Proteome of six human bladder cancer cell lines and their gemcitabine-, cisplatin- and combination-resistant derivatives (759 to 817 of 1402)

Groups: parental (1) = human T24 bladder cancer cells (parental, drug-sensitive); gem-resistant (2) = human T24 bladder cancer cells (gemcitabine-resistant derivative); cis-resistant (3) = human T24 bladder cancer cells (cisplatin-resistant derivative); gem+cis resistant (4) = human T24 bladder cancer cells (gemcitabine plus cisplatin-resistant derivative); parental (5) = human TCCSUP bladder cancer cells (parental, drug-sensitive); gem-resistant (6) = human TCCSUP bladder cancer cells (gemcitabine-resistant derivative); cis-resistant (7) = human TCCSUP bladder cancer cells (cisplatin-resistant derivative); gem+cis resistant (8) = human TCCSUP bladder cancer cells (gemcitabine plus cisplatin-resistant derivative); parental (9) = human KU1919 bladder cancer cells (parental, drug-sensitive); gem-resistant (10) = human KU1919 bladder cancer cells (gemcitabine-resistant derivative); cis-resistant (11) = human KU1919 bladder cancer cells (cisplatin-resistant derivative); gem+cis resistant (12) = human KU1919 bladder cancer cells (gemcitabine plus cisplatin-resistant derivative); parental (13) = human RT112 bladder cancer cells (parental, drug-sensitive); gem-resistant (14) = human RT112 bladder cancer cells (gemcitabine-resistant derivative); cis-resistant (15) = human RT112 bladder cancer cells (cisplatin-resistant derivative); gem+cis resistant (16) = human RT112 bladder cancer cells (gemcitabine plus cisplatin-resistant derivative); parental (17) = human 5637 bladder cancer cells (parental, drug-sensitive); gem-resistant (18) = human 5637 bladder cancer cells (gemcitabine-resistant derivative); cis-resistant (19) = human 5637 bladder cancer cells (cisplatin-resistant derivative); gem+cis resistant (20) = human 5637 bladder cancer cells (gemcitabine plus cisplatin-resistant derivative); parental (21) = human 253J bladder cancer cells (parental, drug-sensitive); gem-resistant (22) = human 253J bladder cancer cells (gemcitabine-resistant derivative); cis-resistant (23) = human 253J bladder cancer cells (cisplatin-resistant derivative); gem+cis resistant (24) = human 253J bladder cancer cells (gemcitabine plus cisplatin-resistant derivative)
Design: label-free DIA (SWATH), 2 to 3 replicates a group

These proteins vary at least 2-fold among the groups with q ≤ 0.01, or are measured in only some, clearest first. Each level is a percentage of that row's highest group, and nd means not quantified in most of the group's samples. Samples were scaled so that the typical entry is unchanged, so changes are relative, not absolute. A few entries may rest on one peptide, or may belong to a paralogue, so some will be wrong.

symbol	accession	description	parental (1)	gem-resistant (2)	cis-resistant (3)	gem+cis resistant (4)	parental (5)	gem-resistant (6)	cis-resistant (7)	gem+cis resistant (8)	parental (9)	gem-resistant (10)	cis-resistant (11)	gem+cis resistant (12)	parental (13)	gem-resistant (14)	cis-resistant (15)	gem+cis resistant (16)	parental (17)	gem-resistant (18)	cis-resistant (19)	gem+cis resistant (20)	parental (21)	gem-resistant (22)	cis-resistant (23)	gem+cis resistant (24)
DDX39B	Q13838	Spliceosome RNA helicase DDX39B	62	100	93	99	51	58	34	44	87	73	62	77	47	60	61	72	60	46	26	32	20	25	38	37
DHX38	Q92620	Pre-mRNA-splicing factor ATP-dependent RNA helicase PRP16	nd	62	nd	55	85	32	100	54	22	15	27	13	44	41	55	58	36	52	nd	nd	90	nd	nd	100
KANK2	Q63ZY3	KN motif and ankyrin repeat domain-containing protein 2	46	nd	14	26	74	70	100	74	27	45	41	28	39	27	39	44	27	53	55	21	79	41	36	97
TNKS1BP1	Q9C0C2	182 kDa tankyrase-1-binding protein	43	23	57	31	46	98	52	34	34	55	49	31	52	55	71	40	79	19	34	30	66	100	66	74
MAPK3	P27361	Mitogen-activated protein kinase 3	22	16	20	18	60	91	100	75	40	49	52	44	76	60	53	nd	63	29	60	nd	nd	nd	nd	nd
CCDC50	Q8IVM0	Coiled-coil domain-containing protein 50	100	88	79	77	77	97	88	55	nd	nd	10	nd	41	nd	50	nd	42	21	40	nd	nd	nd	nd	nd
ACYP1	P07311	Acylphosphatase-1	37	67	74	36	96	61	43	100	nd	nd	nd	nd	46	76	41	57	10	31	64	60	nd	nd	nd	nd
SPTLC2	O15270	Serine palmitoyltransferase 2	60	76	51	71	34	64	70	73	45	100	49	78	52	23	38	41	22	27	45	66	25	17	nd	16
PKM	P14618	Pyruvate kinase PKM	55	37	42	36	30	34	37	26	63	100	53	56	38	40	41	46	63	48	16	16	40	32	32	44
SHPK	Q9UHJ6	Sedoheptulokinase	75	35	92	100	nd	10	24	23	31	24	33	nd	nd	29	52	21	31	81	37	24	45	40	43	74
ACTN4	O43707	Alpha-actinin-4	81	62	28	57	43	87	48	44	61	79	58	87	49	49	48	63	47	80	100	49	66	72	53	58
STX7	O15400	Syntaxin-7	38	42	22	40	50	74	100	62	23	14	36	37	23	19	37	42	17	25	22	20	39	32	33	22
FKBP2	P26885	Peptidyl-prolyl cis-trans isomerase FKBP2	77	55	71	70	56	100	74	62	64	38	35	33	99	94	71	79	45	58	72	60	24	46	31	31
FASN	P49327	Fatty acid synthase	61	55	60	46	47	25	24	38	71	44	52	44	80	100	78	87	66	50	38	50	42	45	40	41
PAFAH1B3	Q15102	Platelet-activating factor acetylhydrolase IB subunit alpha1	43	40	49	62	48	95	42	20	42	35	24	31	37	39	26	31	51	100	60	40	33	38	29	46
STAT3	P40763	Signal transducer and activator of transcription 3	56	64	54	56	63	36	60	56	33	27	50	77	27	23	55	60	44	41	77	84	79	54	70	100
DBR1	Q9UK59	Lariat debranching enzyme	50	58	48	47	49	24	30	38	84	nd	87	64	83	98	100	81	67	42	42	44	46	40	65	63
IPO4	Q8TEX9	Importin-4	21	64	45	69	54	17	29	100	47	70	81	50	36	51	57	30	38	52	58	59	21	12	19	27
PTPA	Q15257	Serine/threonine-protein phosphatase 2A activator	38	43	40	62	82	78	100	85	52	82	77	64	42	28	39	29	75	51	54	25	54	39	74	67
PSME3	P61289	Proteasome activator complex subunit 3	50	27	70	45	100	57	61	76	37	33	65	72	82	nd	77	85	9	11	16	35	37	nd	31	57
SCAP	Q12770	Sterol regulatory element-binding protein cleavage-activating protein	18	nd	nd	nd	nd	nd	nd	nd	7	18	nd	nd	nd	nd	nd	nd	100	nd	43	nd	nd	nd	nd	nd
TARS1	P26639	Threonine--tRNA ligase 1, cytoplasmic	46	80	58	69	56	57	43	53	74	100	37	97	42	79	34	12	25	40	30	47	48	66	75	51
CALU	O43852	Calumenin	100	46	32	56	28	70	52	32	31	36	34	39	36	25	22	12	25	19	33	17	41	50	31	37
GTF2I	P78347	General transcription factor II-I	40	35	57	24	34	33	60	45	60	52	79	60	64	73	94	87	85	71	100	62	76	75	51	76
ECPAS	Q5VYK3	Proteasome adapter and scaffold protein ECM29	18	26	70	51	78	57	64	52	31	63	36	38	33	39	26	29	24	49	53	100	85	88	78	81
PM20D2	Q8IYS1	Xaa-Arg dipeptidase	52	56	100	64	10	nd	19	29	nd	nd	13	26	nd	nd	57	nd	nd	nd	27	nd	nd	nd	nd	nd
PTGR1	Q14914	Prostaglandin reductase 1	58	75	61	100	66	18	20	64	35	36	47	34	nd	43	nd	98	24	47	35	49	26	27	48	32
NUP98	P52948	Nuclear pore complex protein Nup98-Nup96	53	51	34	40	42	90	22	24	21	100	30	80	38	62	24	32	34	72	54	49	26	33	23	24
DERA	Q9Y315	Deoxyribose-phosphate aldolase	36	28	31	39	50	65	44	49	38	39	25	33	38	60	57	32	74	100	93	55	52	43	23	36
EPCAM	P16422	Epithelial cell adhesion molecule	nd	nd	nd	nd	nd	nd	nd	nd	100	85	67	80	15	10	35	39	20	34	53	52	nd	nd	nd	nd
RIC8A	Q9NPQ8	Chaperone Ric-8A	40	26	21	15	13	19	8	13	nd	24	22	nd	32	68	35	51	19	100	15	28	11	15	6	9
APEX1	P27695	DNA repair nuclease/redox regulator APEX1	65	49	47	48	57	100	89	91	46	67	65	46	48	39	44	35	51	20	40	72	47	36	39	36
TSSC4	Q9Y5U2	U5 small nuclear ribonucleoprotein TSSC4	100	66	52	68	40	70	36	36	21	nd	14	nd	31	92	27	38	93	88	55	58	nd	66	36	36
BLVRA	P53004	Biliverdin reductase A	35	28	75	31	48	70	39	16	18	17	31	21	63	41	67	45	46	59	43	24	100	64	51	91
GOT2	P00505	Aspartate aminotransferase, mitochondrial	24	39	40	64	63	47	65	81	36	16	23	24	34	34	61	57	62	100	56	60	75	48	55	51
TTLL12	Q14166	Tubulin--tyrosine ligase-like protein 12	78	61	100	87	44	23	47	47	34	53	45	31	67	54	69	46	39	36	35	47	59	45	32	45
THUMPD1	Q9NXG2	THUMP domain-containing protein 1	71	51	43	58	40	22	25	28	31	23	41	35	44	34	37	43	22	24	32	39	93	75	82	100
ITGAV	P06756	Integrin alpha-V	18	31	nd	26	29	51	30	18	23	37	12	33	34	37	16	48	14	35	28	8	100	44	40	47
RPA1	P27694	Replication protein A 70 kDa DNA-binding subunit	30	42	27	27	46	31	66	53	100	89	52	63	66	83	94	61	43	66	44	47	23	20	27	36
AGFG1	P52594	Arf-GAP domain and FG repeat-containing protein 1	79	100	78	80	91	59	32	31	18	27	34	28	87	25	52	55	23	34	52	46	46	83	95	78
DYNC1LI1	Q9Y6G9	Cytoplasmic dynein 1 light intermediate chain 1	100	56	70	40	75	56	54	41	29	38	27	36	50	55	45	37	32	25	24	33	15	25	34	20
OSTF1	Q92882	Osteoclast-stimulating factor 1	65	32	nd	nd	35	100	77	nd	nd	43	37	41	64	65	43	47	22	25	36	45	nd	nd	nd	nd
TRIOBP	Q9H2D6	TRIO and F-actin-binding protein	77	33	16	18	38	100	72	64	32	77	41	52	22	17	19	nd	27	42	31	35	nd	56	nd	77
FDPS	P14324	Farnesyl pyrophosphate synthase	87	58	53	40	62	100	73	82	32	24	29	40	52	51	29	25	60	46	37	32	59	65	48	47
TMEM167A	Q8TBQ9	Protein kish-A	nd	12	5	10	11	15	nd	nd	nd	nd	nd	nd	nd	nd	nd	nd	nd	nd	100	nd	30	nd	nd	nd
SOD2	P04179	Superoxide dismutase [Mn], mitochondrial	23	33	40	30	30	31	30	19	32	43	35	13	19	19	36	35	10	15	13	13	50	100	48	23
PCBD1	P61457	Pterin-4-alpha-carbinolamine dehydratase	33	34	40	36	49	40	100	69	20	34	15	27	39	15	8	nd	nd	nd	nd	45	24	19	22	37
STAB1	Q9NY15	Stabilin-1	nd	nd	nd	nd	19	nd	12	11	nd	33	41	26	nd	nd	nd	nd	nd	nd	nd	nd	74	42	100	nd
TNPO1	Q92973	Transportin-1	69	59	62	70	71	76	100	97	40	41	33	37	29	27	25	33	39	50	51	59	57	45	52	54
GSS	P48637	Glutathione synthetase	41	37	28	36	36	49	67	42	84	79	65	60	100	91	56	37	30	44	31	26	54	44	46	40
NUDCD2	Q8WVJ2	NudC domain-containing protein 2	88	53	61	84	26	55	43	51	21	32	20	33	79	92	100	67	21	20	28	26	nd	51	64	42
CSRP2	Q16527	Cysteine and glycine-rich protein 2	49	25	26	13	56	41	37	62	42	40	23	58	33	90	19	28	100	94	85	73	49	62	25	54
SHMT2	P34897	Serine hydroxymethyltransferase, mitochondrial	10	13	10	11	21	33	27	38	92	37	29	12	37	31	47	66	35	45	23	47	100	67	71	65
ALDH6A1	Q02252	Methylmalonate-semialdehyde/malonate-semialdehyde dehydrogenase [acylating], mitochondrial	nd	nd	8	nd	nd	nd	nd	nd	nd	nd	nd	100	6	nd	13	nd	nd	59	48	nd	78	nd	nd	nd
PGK1	P00558	Phosphoglycerate kinase 1	24	52	36	46	66	73	65	61	44	50	30	85	41	75	66	58	31	69	46	58	62	100	73	79
HSPG2	P98160	Basement membrane-specific heparan sulfate proteoglycan core protein	nd	39	66	37	85	nd	nd	nd	54	49	38	24	40	28	15	18	78	100	66	76	nd	nd	87	89
NUMB	P49757	Protein numb homolog	nd	nd	nd	nd	100	nd	nd	nd	17	16	19	18	nd	nd	nd	nd	nd	nd	44	nd	nd	nd	nd	nd
CAPZA2	P47755	F-actin-capping protein subunit alpha-2	29	17	21	15	78	79	80	100	17	31	31	63	67	68	37	55	33	68	39	28	56	70	66	71
STOM	P27105	Stomatin	nd	71	11	27	17	nd	nd	nd	nd	31	39	22	nd	nd	nd	nd	nd	nd	nd	nd	88	53	100	46